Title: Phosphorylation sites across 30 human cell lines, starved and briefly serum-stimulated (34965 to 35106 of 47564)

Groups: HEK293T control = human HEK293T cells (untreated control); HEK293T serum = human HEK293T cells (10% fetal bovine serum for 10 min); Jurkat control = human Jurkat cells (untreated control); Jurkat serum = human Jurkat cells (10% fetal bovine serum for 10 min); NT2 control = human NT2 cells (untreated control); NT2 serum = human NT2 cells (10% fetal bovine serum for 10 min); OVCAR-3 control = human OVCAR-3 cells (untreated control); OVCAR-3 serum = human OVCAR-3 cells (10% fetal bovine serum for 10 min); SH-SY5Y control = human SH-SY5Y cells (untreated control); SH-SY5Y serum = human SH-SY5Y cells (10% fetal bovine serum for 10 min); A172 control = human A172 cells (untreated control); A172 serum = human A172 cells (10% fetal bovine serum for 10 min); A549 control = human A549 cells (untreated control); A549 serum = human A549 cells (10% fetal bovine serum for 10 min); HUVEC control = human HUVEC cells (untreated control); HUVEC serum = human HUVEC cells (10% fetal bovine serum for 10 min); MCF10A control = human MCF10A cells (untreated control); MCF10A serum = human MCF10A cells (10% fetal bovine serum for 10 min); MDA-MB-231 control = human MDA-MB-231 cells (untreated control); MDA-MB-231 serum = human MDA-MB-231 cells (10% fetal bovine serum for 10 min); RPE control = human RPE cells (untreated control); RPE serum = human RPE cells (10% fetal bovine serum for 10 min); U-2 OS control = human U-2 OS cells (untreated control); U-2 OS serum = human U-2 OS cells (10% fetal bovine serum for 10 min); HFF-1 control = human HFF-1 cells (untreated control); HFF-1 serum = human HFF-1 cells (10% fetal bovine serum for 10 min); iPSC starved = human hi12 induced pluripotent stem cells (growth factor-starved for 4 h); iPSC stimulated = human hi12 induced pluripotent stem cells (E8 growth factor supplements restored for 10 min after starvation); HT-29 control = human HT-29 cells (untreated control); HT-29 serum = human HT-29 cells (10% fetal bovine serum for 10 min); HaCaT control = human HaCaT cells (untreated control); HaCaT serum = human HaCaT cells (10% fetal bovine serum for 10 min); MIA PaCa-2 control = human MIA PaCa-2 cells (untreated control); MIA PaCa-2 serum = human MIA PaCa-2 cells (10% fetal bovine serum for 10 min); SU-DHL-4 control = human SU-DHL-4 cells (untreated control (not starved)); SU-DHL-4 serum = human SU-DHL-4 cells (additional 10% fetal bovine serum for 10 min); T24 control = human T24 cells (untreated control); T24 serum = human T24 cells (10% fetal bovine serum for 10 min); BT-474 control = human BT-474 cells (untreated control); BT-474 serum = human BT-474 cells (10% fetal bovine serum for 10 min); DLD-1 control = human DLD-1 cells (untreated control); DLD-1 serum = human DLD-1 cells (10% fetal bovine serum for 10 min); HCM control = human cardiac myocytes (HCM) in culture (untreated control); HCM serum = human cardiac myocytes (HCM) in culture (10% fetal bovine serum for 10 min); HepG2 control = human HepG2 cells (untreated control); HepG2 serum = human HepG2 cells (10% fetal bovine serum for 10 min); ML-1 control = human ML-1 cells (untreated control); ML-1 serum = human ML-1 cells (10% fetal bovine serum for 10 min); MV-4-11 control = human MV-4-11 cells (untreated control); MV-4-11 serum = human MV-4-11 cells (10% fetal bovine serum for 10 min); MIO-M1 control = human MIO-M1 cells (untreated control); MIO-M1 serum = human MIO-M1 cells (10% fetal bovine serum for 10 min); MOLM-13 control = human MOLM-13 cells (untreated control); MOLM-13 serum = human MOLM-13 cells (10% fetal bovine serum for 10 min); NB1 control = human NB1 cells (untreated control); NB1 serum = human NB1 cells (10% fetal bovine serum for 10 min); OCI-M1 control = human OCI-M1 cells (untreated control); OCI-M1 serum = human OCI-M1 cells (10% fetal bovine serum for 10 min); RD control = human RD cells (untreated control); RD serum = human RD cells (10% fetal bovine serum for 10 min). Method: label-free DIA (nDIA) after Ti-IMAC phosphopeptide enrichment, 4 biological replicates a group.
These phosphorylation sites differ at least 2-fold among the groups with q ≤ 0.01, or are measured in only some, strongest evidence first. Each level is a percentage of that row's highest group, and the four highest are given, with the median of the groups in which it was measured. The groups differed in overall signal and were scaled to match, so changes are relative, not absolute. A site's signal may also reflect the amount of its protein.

• F-box only protein 46 (FBXO46 Y290) [Q6PJ61] | RD serum (100), HepG2 control (86), RPE serum (31), A549 serum (15), median of 10 (8)
• Neuroblast differentiation-associated protein AHNAK (AHNAK S5737) [Q09666] | HaCaT serum (100), HFF-1 control (88), HaCaT control (81), OVCAR-3 serum (68), median of 16 (28)
• Tau-tubulin kinase 1 (TTBK1 S637) [Q5TCY1] | NB1 serum (100), NB1 control (88), SH-SY5Y serum (32), SH-SY5Y control (17), median of 6 (17)
• Activating transcription factor 7-interacting protein 1 (ATF7IP S496) [Q6VMQ6] | iPSC stimulated (100), NT2 serum (81), MIA PaCa-2 serum (50), MDA-MB-231 serum (43), median of 22 (20)
• Disabled homolog 2 (DAB2 T678) [P98082] | RPE control (100), HCM control (71), RPE serum (55), HCM serum (33), median of 6 (33)
• ERC protein 2 (ERC2 S14) [O15083] | iPSC starved (100), iPSC stimulated (76), NT2 control (52), OVCAR-3 serum (38), median of 12 (26)
• Activated CDC42 kinase 1 (TNK2 S728) [Q07912] | A172 control (100), A172 serum (68), MIO-M1 control (42), HT-29 control (12), median of 6 (12)
• Frizzled-6 (FZD6 S624) [O60353] | ML-1 control (100), ML-1 serum (67), MDA-MB-231 control (58), RPE serum (48), median of 20 (30)
• Glia maturation factor gamma (GMFG S2) [O60234] | MOLM-13 control (100), MOLM-13 serum (4)
• Striatin (STRN Y135) [O43815] | U-2 OS serum (100), iPSC stimulated (47), U-2 OS control (41), MDA-MB-231 serum (27), median of 12 (16)
• Type-1 angiotensin II receptor (AGTR1 Y339) [P30556] | HCM serum (100), HCM control (15), SH-SY5Y serum (6), HEK293T serum (3), median of 6 (3)
• Autophagy-related protein 13 (ATG13 S224) [O75143] | iPSC stimulated (100), iPSC starved (1)
• Synaptopodin (SYNPO S828) [Q8N3V7] | HaCaT control (100), SH-SY5Y serum (68), HaCaT serum (62), SH-SY5Y control (60), median of 6 (60)
• Desmocollin-2 (DSC2 S774) [Q02487] | HaCaT control (100), HaCaT serum (45), MCF10A control (23), MCF10A serum (22), median of 8 (19)
• Sine oculis-binding protein homolog (SOBP S759) [A7XYQ1] | SU-DHL-4 control (100), NB1 control (40), NB1 serum (33), RD serum (14), median of 14 (6)
• Zinc finger protein 638 (ZNF638 S120) [Q14966] | HCM control (100), U-2 OS control (74), U-2 OS serum (72), RD control (68), median of 18 (27)
• Ligand-dependent corepressor (LCOR S426) [Q96JN0] | RD serum (100), RD control (88), U-2 OS serum (49), U-2 OS control (33), median of 10 (21)
• Protein FAM171B (FAM171B S768) [Q6P995] | RD control (100), RD serum (98), DLD-1 control (42), HEK293T serum (38), median of 12 (16)
• Phosphoprotein associated with glycosphingolipid-enriched microdomains 1 (PAG1 Y163) [Q9NWQ8] | MOLM-13 control (100), MOLM-13 serum (82), RD control (31), RD serum (28), median of 10 (17)
• Palladin (PALLD S392) [Q8WX93] | HCM control (100), HCM serum (60), MIO-M1 control (9), MIO-M1 serum (2)
• Protocadherin beta-14 (PCDHB14 S792) [Q9Y5E9] | A172 control (100), A172 serum (99), NB1 control (87), NB1 serum (65), median of 10 (29)
• Dystrobrevin alpha (DTNA S294) [Q9Y4J8] | BT-474 serum (100), BT-474 control (68), MIO-M1 control (52), iPSC stimulated (50), median of 22 (32)
• Patatin-like phospholipase domain-containing protein 6 (PNPLA6 S116) [Q8IY17] | MIO-M1 serum (100), HCM control (39), MIA PaCa-2 serum (20), MCF10A serum (17), median of 10 (10)
• Angiomotin (AMOT S325) [Q4VCS5] | OVCAR-3 control (100), A172 serum (96), MIO-M1 serum (79), A172 control (79), median of 12 (67)
• Neuroblast differentiation-associated protein AHNAK (AHNAK S1367) [Q09666] | HFF-1 serum (100), HFF-1 control (56), HUVEC serum (35), A172 serum (35), median of 10 (16)
• Bromodomain-containing protein 4 (BRD4 S1070) [O60885] | NT2 serum (100), MV-4-11 serum (95), HepG2 control (90), MV-4-11 control (86), median of 60 (52)
• SH3 domain-binding protein 4 (SH3BP4 S263) [Q9P0V3] | HFF-1 control (100), DLD-1 control (39), DLD-1 serum (17), HFF-1 serum (2)
• Receptor-type tyrosine-protein phosphatase zeta (PTPRZ1 S1683) [P23471] | iPSC starved (100), iPSC stimulated (72), NT2 serum (50), NT2 control (31), median of 6 (31)
• Protein AHNAK2 (AHNAK2 S846) [Q8IVF2] | A172 serum (100), A172 control (82), MDA-MB-231 serum (3), MDA-MB-231 control (2)
• Alpha-protein kinase 3 (ALPK3 S228) [Q96L96] | HT-29 control (100), HT-29 serum (99), iPSC stimulated (67), RD serum (66), median of 10 (53)
• LysM and putative peptidoglycan-binding domain-containing protein 1 (LYSMD1 S3) [Q96S90] | SH-SY5Y control (100), NB1 control (79), HEK293T control (52), SH-SY5Y serum (51), median of 14 (17)
• Mastermind-like protein 2 (MAML2 S540) [Q8IZL2] | HaCaT serum (100), HaCaT control (7), T24 control (4), T24 serum (3)
• Heterogeneous nuclear ribonucleoprotein F (HNRNPF Y194) [P52597] | SU-DHL-4 control (100), MV-4-11 control (90), SU-DHL-4 serum (82), MOLM-13 serum (58), median of 12 (34)
• Kynureninase (KYNU S115) [Q16719] | A549 serum (100), A549 control (1)
• YTH domain-containing family protein 2 (YTHDF2 S5) [Q9Y5A9] | NT2 control (100), iPSC starved (89), SH-SY5Y control (59), iPSC stimulated (45), median of 6 (45)
• Speckle targeted PIP5K1A-regulated poly(A) polymerase (TUT1 S750) [Q9H6E5] | U-2 OS control (100), U-2 OS serum (76), SU-DHL-4 serum (57), SU-DHL-4 control (41), median of 10 (19)
• Dual specificity protein phosphatase 16 (DUSP16 S148) [Q9BY84] | BT-474 serum (100), BT-474 control (90), HepG2 control (36), HT-29 serum (16), median of 18 (10)
• Microtubule-associated protein 1B (MAP1B T340) [P46821] | A172 serum (100), A172 control (1)
• 1-phosphatidylinositol 3-phosphate 5-kinase (PIKFYVE S312) [Q9Y2I7] | RD control (100), RD serum (85), OVCAR-3 serum (21), MIA PaCa-2 control (18), median of 6 (18)
• Nuclear autoantigenic sperm protein (NASP S278) [P49321] | NT2 serum (100), NT2 control (85), SH-SY5Y control (44), SH-SY5Y serum (42), median of 14 (25)
• Adenomatous polyposis coli protein (APC S2794) [P25054] | OVCAR-3 serum (100), MDA-MB-231 serum (63), U-2 OS serum (42), MIO-M1 serum (35), median of 10 (16)
• Neuron navigator 3 (NAV3 T1484) [Q8IVL0] | HFF-1 serum (100), HFF-1 control (1)
• NHL repeat-containing protein 2 (NHLRC2 S12) [Q8NBF2] | MCF10A control (100), MCF10A serum (76), HUVEC serum (30), RPE serum (27), median of 16 (13)
• Rho guanine nucleotide exchange factor 40 (ARHGEF40 T257) [Q8TER5] | ML-1 serum (100), ML-1 control (80), MDA-MB-231 serum (46), MDA-MB-231 control (4)
• Kinetochore protein Nuf2 (NUF2 Y37) [Q9BZD4] | OCI-M1 control (100), OCI-M1 serum (67), RD serum (51), RD control (40), median of 16 (22)
• Solute carrier family 52, riboflavin transporter, member 3 (SLC52A3 S251) [Q9NQ40] | BT-474 control (100), HT-29 control (78), BT-474 serum (65), HT-29 serum (61), median of 8 (17)
• Filaggrin (FLG S2344 and/or S2668 and/or S2992) [P20930] | OVCAR-3 control (100), OVCAR-3 serum (93), HaCaT control (11), HaCaT serum (9)
• Protein scribble homolog (SCRIB S1486) [Q14160] | OVCAR-3 serum (100), OVCAR-3 control (76), HT-29 serum (60), T24 control (52), median of 24 (22)
• TRAF-type zinc finger domain-containing protein 1 (TRAFD1 S278) [O14545] | OVCAR-3 serum (100), OVCAR-3 control (58), T24 control (37), T24 serum (21), median of 8 (18)
• Arginine-glutamic acid dipeptide repeats protein (RERE S154) [Q9P2R6] | OVCAR-3 serum (100), OVCAR-3 control (71), MV-4-11 serum (58), MV-4-11 control (22), median of 6 (22)
• ATP-binding cassette sub-family C member 3 (ABCC3 S70) [O15438] | MCF10A control (100), MCF10A serum (53), MIA PaCa-2 serum (38), MIA PaCa-2 control (27), median of 6 (27)
• Spectrin alpha chain, non-erythrocytic 1 (SPTAN1 Y1411) [Q13813] | RPE control (100), RPE serum (71), SH-SY5Y serum (6), T24 serum (5), median of 6 (5)
• Tyrosine-protein phosphatase non-receptor type 6 (PTPN6 S528) [P29350] | MOLM-13 control (100), MOLM-13 serum (93), MV-4-11 serum (74), MV-4-11 control (67), median of 8 (30)
• Sickle tail protein homolog (KIAA1217 S1250) [Q5T5P2] | MCF10A control (100), MCF10A serum (44), HT-29 control (15), BT-474 serum (9), median of 10 (9)
• Signal-induced proliferation-associated 1-like protein 1 (SIPA1L1 T26) [O43166] | OVCAR-3 control (100), T24 control (67), T24 serum (60), OVCAR-3 serum (52), median of 6 (52)
• Serine/threonine-protein kinase tousled-like 2 (TLK2 S7) [Q86UE8] | SH-SY5Y serum (100), SH-SY5Y control (29), U-2 OS serum (29), U-2 OS control (27), median of 10 (10)
• Pyridoxine-5'-phosphate oxidase (PNPO S165) [Q9NVS9] | HepG2 control (100), ML-1 control (90), MCF10A control (63), HaCaT serum (60), median of 22 (28)
• Protein ZNRD2 (ZNRD2 S94) [O60232] | OVCAR-3 control (100), OVCAR-3 serum (82), HaCaT serum (46), HaCaT control (12), median of 6 (12)
• Ubiquitin carboxyl-terminal hydrolase 13 (USP13 T753) [Q92995] | MV-4-11 control (100), MV-4-11 serum (30), OVCAR-3 control (3), OVCAR-3 serum (1)
• Protein virilizer homolog (VIRMA S1448) [Q69YN4] | Jurkat serum (100), Jurkat control (31), U-2 OS serum (7), OCI-M1 serum (6), median of 6 (6)
• Centrosomal protein of 152 kDa (CEP152 S1618) [O94986] | MV-4-11 control (100), MOLM-13 control (72), MV-4-11 serum (60), MOLM-13 serum (2)
• Ras GTPase-activating-like protein IQGAP2 (IQGAP2 T716) [Q13576] | MV-4-11 serum (100), NB1 control (93), MV-4-11 control (77), Jurkat control (47), median of 10 (34)
• Leukosialin (SPN S337) [P16150] | MOLM-13 control (100), MOLM-13 serum (84), OCI-M1 control (68), MV-4-11 control (58), median of 10 (28)
• Proton-coupled zinc antiporter SLC30A5 (SLC30A5 Y377) [Q8TAD4] | HepG2 control (100), HepG2 serum (81), MIA PaCa-2 control (58), NB1 control (42), median of 24 (23)
• Protein ecdysoneless homolog (ECD S158) [O95905] | OCI-M1 serum (100), iPSC starved (73), HEK293T control (61), iPSC stimulated (60), median of 12 (21)
• Protein FAM83B (FAM83B S777) [Q5T0W9] | HaCaT control (100), DLD-1 control (90), DLD-1 serum (55), BT-474 control (40), median of 10 (34)
• Death-inducer obliterator 1 (DIDO1 S1827) [Q9BTC0] | Jurkat serum (100), Jurkat control (96), MCF10A control (70), MCF10A serum (56), median of 8 (36)
• DENN domain-containing protein 4C (DENND4C S909) [Q5VZ89] | ML-1 serum (100), HCM serum (94), HFF-1 serum (49), OVCAR-3 serum (19), median of 8 (14)
• ATP-dependent RNA helicase DDX55 (DDX55 S544) [Q8NHQ9] | Jurkat control (100), Jurkat serum (88), U-2 OS serum (79), A172 serum (42), median of 18 (19)
• RalBP1-associated Eps domain-containing protein 2 (REPS2 S187) [Q8NFH8] | HT-29 control (100), BT-474 control (65), HT-29 serum (22), BT-474 serum (<1)
• FYVE, RhoGEF and PH domain-containing protein 5 (FGD5 S744) [Q6ZNL6] | HUVEC serum (100), HUVEC control (49), NT2 serum (8), iPSC stimulated (8), median of 6 (8)
• Spindle and centriole-associated protein 1 (SPICE1 T239) [Q8N0Z3] | OVCAR-3 control (100), OVCAR-3 serum (60), BT-474 control (55), BT-474 serum (53), median of 10 (12)
• LIM domain kinase 2 (LIMK2 S289) [P53671] | OVCAR-3 serum (100), Jurkat control (92), Jurkat serum (71), T24 serum (63), median of 10 (53)
• Keratin, type II cytoskeletal 8 (KRT8 T303) [P05787] | HepG2 control (100), HepG2 serum (75), MCF10A control (47), RPE serum (32), median of 16 (20)
• A-kinase anchor protein 11 (AKAP11 S444) [Q9UKA4] | Jurkat control (100), Jurkat serum (86), HEK293T control (30), HCM control (23), median of 10 (8)
• UPF0606 protein KIAA1549L (KIAA1549L S1546) [Q6ZVL6] | RPE serum (100), RPE control (67), OVCAR-3 serum (43), OVCAR-3 control (22), median of 8 (11)
• 5-azacytidine-induced protein 2 (AZI2 Y45) [Q9H6S1] | RD serum (100), RD control (63), MIO-M1 serum (42), MIO-M1 control (35), median of 10 (21)
• 17S U2 SnRNP complex component HTATSF1 (HTATSF1 S721) [O43719] | Jurkat control (100), HaCaT serum (65), MIA PaCa-2 serum (51), HaCaT control (51), median of 12 (36)
• Plectin (PLEC S2369) [Q15149] | OCI-M1 control (100), OCI-M1 serum (92), HaCaT control (3), HaCaT serum (2)
• Large subunit GTPase 1 homolog (LSG1 S93) [Q9H089] | HCM serum (100), HCM control (70), SU-DHL-4 serum (54), SU-DHL-4 control (52), median of 16 (21)
• G2 and S phase-expressed protein 1 (GTSE1 S171) [Q9NYZ3] | Jurkat serum (100), Jurkat control (<1)
• Transcription factor Dp-2 (TFDP2 T40) [Q14188] | HEK293T control (100), HEK293T serum (6), SU-DHL-4 serum (2), SU-DHL-4 control (2)
• Calmodulin-regulated spectrin-associated protein 2 (CAMSAP2 S1276) [Q08AD1] | HaCaT control (100), T24 serum (75), HEK293T control (75), OVCAR-3 serum (65), median of 18 (23)
• Pleckstrin homology-like domain family B member 1 (PHLDB1 S682) [Q86UU1] | U-2 OS control (100), U-2 OS serum (73), A172 control (48), A172 serum (46), median of 12 (7)
• Protein NDRG3 (NDRG3 S335) [Q9UGV2] | Jurkat serum (100), NB1 control (48), Jurkat control (47), HEK293T control (42), median of 8 (28)
• Spectrin beta chain, non-erythrocytic 1 (SPTBN1 S2338) [Q01082] | BT-474 serum (100), BT-474 control (<1)
• Small ribosomal subunit protein RACK1 (RACK1 T39) [P63244] | MOLM-13 control (100), MOLM-13 serum (85), OCI-M1 serum (4), OCI-M1 control (2)
• Regulatory factor X-associated protein (RFXAP S202) [O00287] | MV-4-11 control (100), MV-4-11 serum (96), HaCaT serum (34), Jurkat serum (30), median of 10 (26)
• PHD finger protein 14 (PHF14 S294) [O94880] | MOLM-13 serum (100), MOLM-13 control (95), iPSC starved (89), iPSC stimulated (87), median of 42 (47)
• Epiplakin (EPPK1 T3789) [P58107] | BT-474 control (100), BT-474 serum (86), ML-1 serum (19), ML-1 control (9)
• DNA-binding protein Ikaros (IKZF1 S389) [Q13422] | Jurkat control (100), SU-DHL-4 serum (85), SU-DHL-4 control (46), Jurkat serum (2)
• WD repeat-containing protein 62 (WDR62 S1337) [O43379] | MDA-MB-231 control (100), MDA-MB-231 serum (53), OVCAR-3 control (6), OVCAR-3 serum (5)
• Kinesin-like protein KIF26B (KIF26B S1118) [Q2KJY2] | NB1 control (100), SH-SY5Y control (31), NB1 serum (10), SH-SY5Y serum (1)
• TGF-beta-activated kinase 1 and MAP3K7-binding protein 3 (TAB3 S126) [Q8N5C8] | MIO-M1 serum (100), HepG2 serum (81), MCF10A serum (52), HepG2 control (49), median of 6 (49)
• Histone-lysine N-methyltransferase 2C (KMT2C S859) [Q8NEZ4] | BT-474 serum (100), MOLM-13 serum (61), MOLM-13 control (35), DLD-1 serum (17), median of 6 (17)
• Ras-related protein Rab-17 (RAB17 S29) [Q9H0T7] | HepG2 serum (100), HepG2 control (98), DLD-1 control (61), DLD-1 serum (57), median of 8 (37)
• Proteinase-activated receptor 2 (F2RL1 S385) [P55085] | MDA-MB-231 control (100), HaCaT control (87), A549 control (87), OVCAR-3 control (70), median of 12 (44)
• Transcription factor Gibbin (AHDC1 Y1479) [Q5TGY3] | MCF10A control (100), MCF10A serum (57), A172 control (21), NB1 serum (11), median of 6 (11)
• FYVE, RhoGEF and PH domain-containing protein 5 (FGD5 S1324) [Q6ZNL6] | HUVEC control (100), HUVEC serum (84), NT2 serum (11), NT2 control (8), median of 6 (8)
• Golgin subfamily A member 3 (GOLGA3 T1396) [Q08378] | T24 serum (100), HaCaT control (59), BT-474 serum (51), OVCAR-3 control (51), median of 12 (34)
• Neuron navigator 3 (NAV3 S1867) [Q8IVL0] | MV-4-11 control (100), MV-4-11 serum (68), RD serum (9), RD control (5), median of 6 (5)
• MYND-type zinc finger-containing chromatin reader ZMYND8 (ZMYND8 S797) [Q9ULU4] | NT2 control (100), NT2 serum (68), SU-DHL-4 serum (4), SU-DHL-4 control (3)
• Zinc finger protein 40 (HIVEP1 Y191) [P15822] | RD control (100), OVCAR-3 serum (90), SH-SY5Y serum (42), OVCAR-3 control (34), median of 12 (29)
• cGMP-inhibited 3',5'-cyclic phosphodiesterase 3B (PDE3B S432) [Q13370] | MOLM-13 control (100), MOLM-13 serum (81), MDA-MB-231 serum (47), HepG2 serum (20), median of 6 (20)
• Snurportin-1 (SNUPN S37) [O95149] | HT-29 serum (100), HT-29 control (58), Jurkat control (21), T24 serum (17), median of 6 (17)
• Serine/threonine-protein kinase 33 (STK33 T491) [Q9BYT3] | iPSC stimulated (100), iPSC starved (36), HEK293T serum (5), HEK293T control (<1)
• Chromosome-associated kinesin KIF4A (KIF4A S961) [O95239] | T24 control (100), HaCaT serum (92), A172 control (85), A172 serum (84), median of 12 (64)
• Myb/SANT-like DNA-binding domain-containing protein 3 (MSANTD3 S96) [Q96H12] | ML-1 serum (100), A172 serum (91), MDA-MB-231 control (33), MDA-MB-231 serum (30), median of 12 (12)
• Protein transport protein Sec16A (SEC16A S524) [O15027] | HCM serum (100), OVCAR-3 serum (76), A172 serum (53), A172 control (19), median of 6 (19)
• SH3-containing GRB2-like protein 3-interacting protein 1 (SGIP1 S265) [Q9BQI5] | HFF-1 control (100), HCM control (40), HCM serum (23), RPE control (13), median of 8 (7)
• MAP/microtubule affinity-regulating kinase 3 (MARK3 S520) [P27448] | HUVEC control (100), DLD-1 serum (37), iPSC starved (34), SU-DHL-4 serum (30), median of 16 (14)
• Torsin-1A-interacting protein 1 (TOR1AIP1 Y256) [Q5JTV8] | MV-4-11 control (100), MCF10A serum (78), MCF10A control (60), MV-4-11 serum (43), median of 8 (22)
• Nitric oxide synthase 3 (NOS3 S633) [P29474] | HUVEC serum (100), HUVEC control (76), HepG2 serum (6), HepG2 control (6)
• SAM domain-containing protein SAMSN-1 (SAMSN1 S372) [Q9NSI8] | OCI-M1 serum (100), OCI-M1 control (77), MOLM-13 control (61), MOLM-13 serum (56), median of 6 (56)
• ATP-binding cassette sub-family C member 2 (ABCC2 S1326) [Q92887] | A549 control (100), A549 serum (80), HepG2 serum (3), HepG2 control (3)
• Zinc finger protein 592 (ZNF592 S529) [Q92610] | T24 serum (100), MV-4-11 serum (67), MV-4-11 control (57), SU-DHL-4 serum (43), median of 10 (42)
• Kinesin-like protein KIF18B (KIF18B S431) [Q86Y91] | iPSC stimulated (100), MDA-MB-231 serum (90), MIO-M1 serum (69), HEK293T serum (62), median of 20 (43)
• Cytoplasmic 60S subunit biogenesis factor ZNF622 (ZNF622 S370) [Q969S3] | SU-DHL-4 serum (100), SU-DHL-4 control (47), OVCAR-3 serum (32), OVCAR-3 control (30), median of 6 (30)
• WD repeat-containing protein 47 (WDR47 Y350) [O94967] | ML-1 serum (100), RPE control (100), HUVEC serum (67), HUVEC control (66), median of 22 (24)
• Roundabout homolog 4 (ROBO4 S891) [Q8WZ75] | HUVEC serum (100), HUVEC control (69), MDA-MB-231 control (5), MDA-MB-231 serum (3)
• Latent-transforming growth factor beta-binding protein 1 (LTBP1 S787) [Q14766] | HFF-1 serum (100), HFF-1 control (90), HCM serum (79), HCM control (58), median of 8 (55)
• NHS-like protein 3 (NHSL3 S391) [Q9P206] | HUVEC control (100), HaCaT serum (81), U-2 OS control (46), OVCAR-3 serum (40), median of 12 (23)
• Transcription factor Gibbin (AHDC1 S1472) [Q5TGY3] | MIO-M1 serum (100), A172 serum (91), ML-1 serum (86), HCM control (85), median of 26 (44)
• Muscular LMNA-interacting protein (MLIP S78) [Q5VWP3] | RD serum (100), RD control (97), HUVEC control (9), HUVEC serum (8)
• Proline and serine-rich protein 2 (PROSER2 S27) [Q86WR7] | OVCAR-3 serum (100), OVCAR-3 control (56), T24 serum (42), HaCaT serum (39), median of 12 (29)
• SHC-transforming protein 1 (SHC1 T386) [P29353] | MCF10A serum (100), ML-1 serum (82), MCF10A control (2), ML-1 control (2)
• Protein aurora borealis (BORA S188) [Q6PGQ7] | MOLM-13 control (100), Jurkat serum (84), MOLM-13 serum (80), OCI-M1 serum (68), median of 16 (24)
• SLIT-ROBO Rho GTPase-activating protein 1 (SRGAP1 S1008) [Q7Z6B7] | OVCAR-3 serum (100), OVCAR-3 control (<1)
• Sphingomyelin phosphodiesterase 4 (SMPD4 Y172) [Q9NXE4] | HaCaT control (100), HaCaT serum (92), Jurkat serum (56), RD control (55), median of 42 (17)
• CST complex subunit CTC1 (CTC1 T714) [Q2NKJ3] | NB1 serum (100), SU-DHL-4 serum (85), HepG2 serum (73), NB1 control (45), median of 8 (29)
• Cytoplasmic dynein 2 intermediate chain 1 (DYNC2I1 S247) [Q8WVS4] | HaCaT control (100), HEK293T control (99), MIA PaCa-2 control (76), NT2 control (70), median of 14 (42)
• E3 ubiquitin-protein ligase pellino homolog 2 (PELI2 S295) [Q9HAT8] | OVCAR-3 control (100), HCM control (34), OVCAR-3 serum (33), HUVEC control (18), median of 8 (13)
• Mitotic-spindle organizing protein 2B (MZT2B S125) [Q6NZ67] | HEK293T control (100), HEK293T serum (44), OVCAR-3 control (23), OVCAR-3 serum (9)
• Secretory carrier-associated membrane protein 2 (SCAMP2 S305) [O15127] | HepG2 control (100), HepG2 serum (1)
• Liprin-alpha-1 (PPFIA1 S943) [Q13136] | NB1 control (100), OCI-M1 serum (59), NB1 serum (58), OVCAR-3 serum (46), median of 6 (46)
• Plakophilin-3 (PKP3 T250) [Q9Y446] | A549 control (100), DLD-1 control (86), DLD-1 serum (66), BT-474 serum (63), median of 8 (63)
• Zinc finger FYVE domain-containing protein 9 (ZFYVE9 S121) [O95405] | Jurkat serum (100), Jurkat control (78), MCF10A serum (58), T24 serum (17), median of 6 (17)
• Protein MTSS 2 (MTSS2 S569) [Q765P7] | HFF-1 control (100), MIO-M1 serum (97), HepG2 control (82), HepG2 serum (70), median of 14 (8)
• Core histone macro-H2A.1 (MACROH2A1 S275) [O75367] | MV-4-11 serum (100), MV-4-11 control (54), MOLM-13 control (10), MOLM-13 serum (10), median of 6 (10)
• Protein FAM135A (FAM135A S1385) [Q9P2D6] | MCF10A control (100), MCF10A serum (67), HEK293T control (10), OVCAR-3 control (6), median of 6 (6)
• N-acetylneuraminate-9-phosphate synthase (NANS S134) [Q9NR45] | RPE serum (100), A172 control (82), RPE control (80), HFF-1 serum (73), median of 22 (38)
• Rho GTPase-activating protein 39 (ARHGAP39 S253) [Q9C0H5] | HCM control (100), HUVEC control (99), OVCAR-3 serum (81), HUVEC serum (54), median of 6 (54)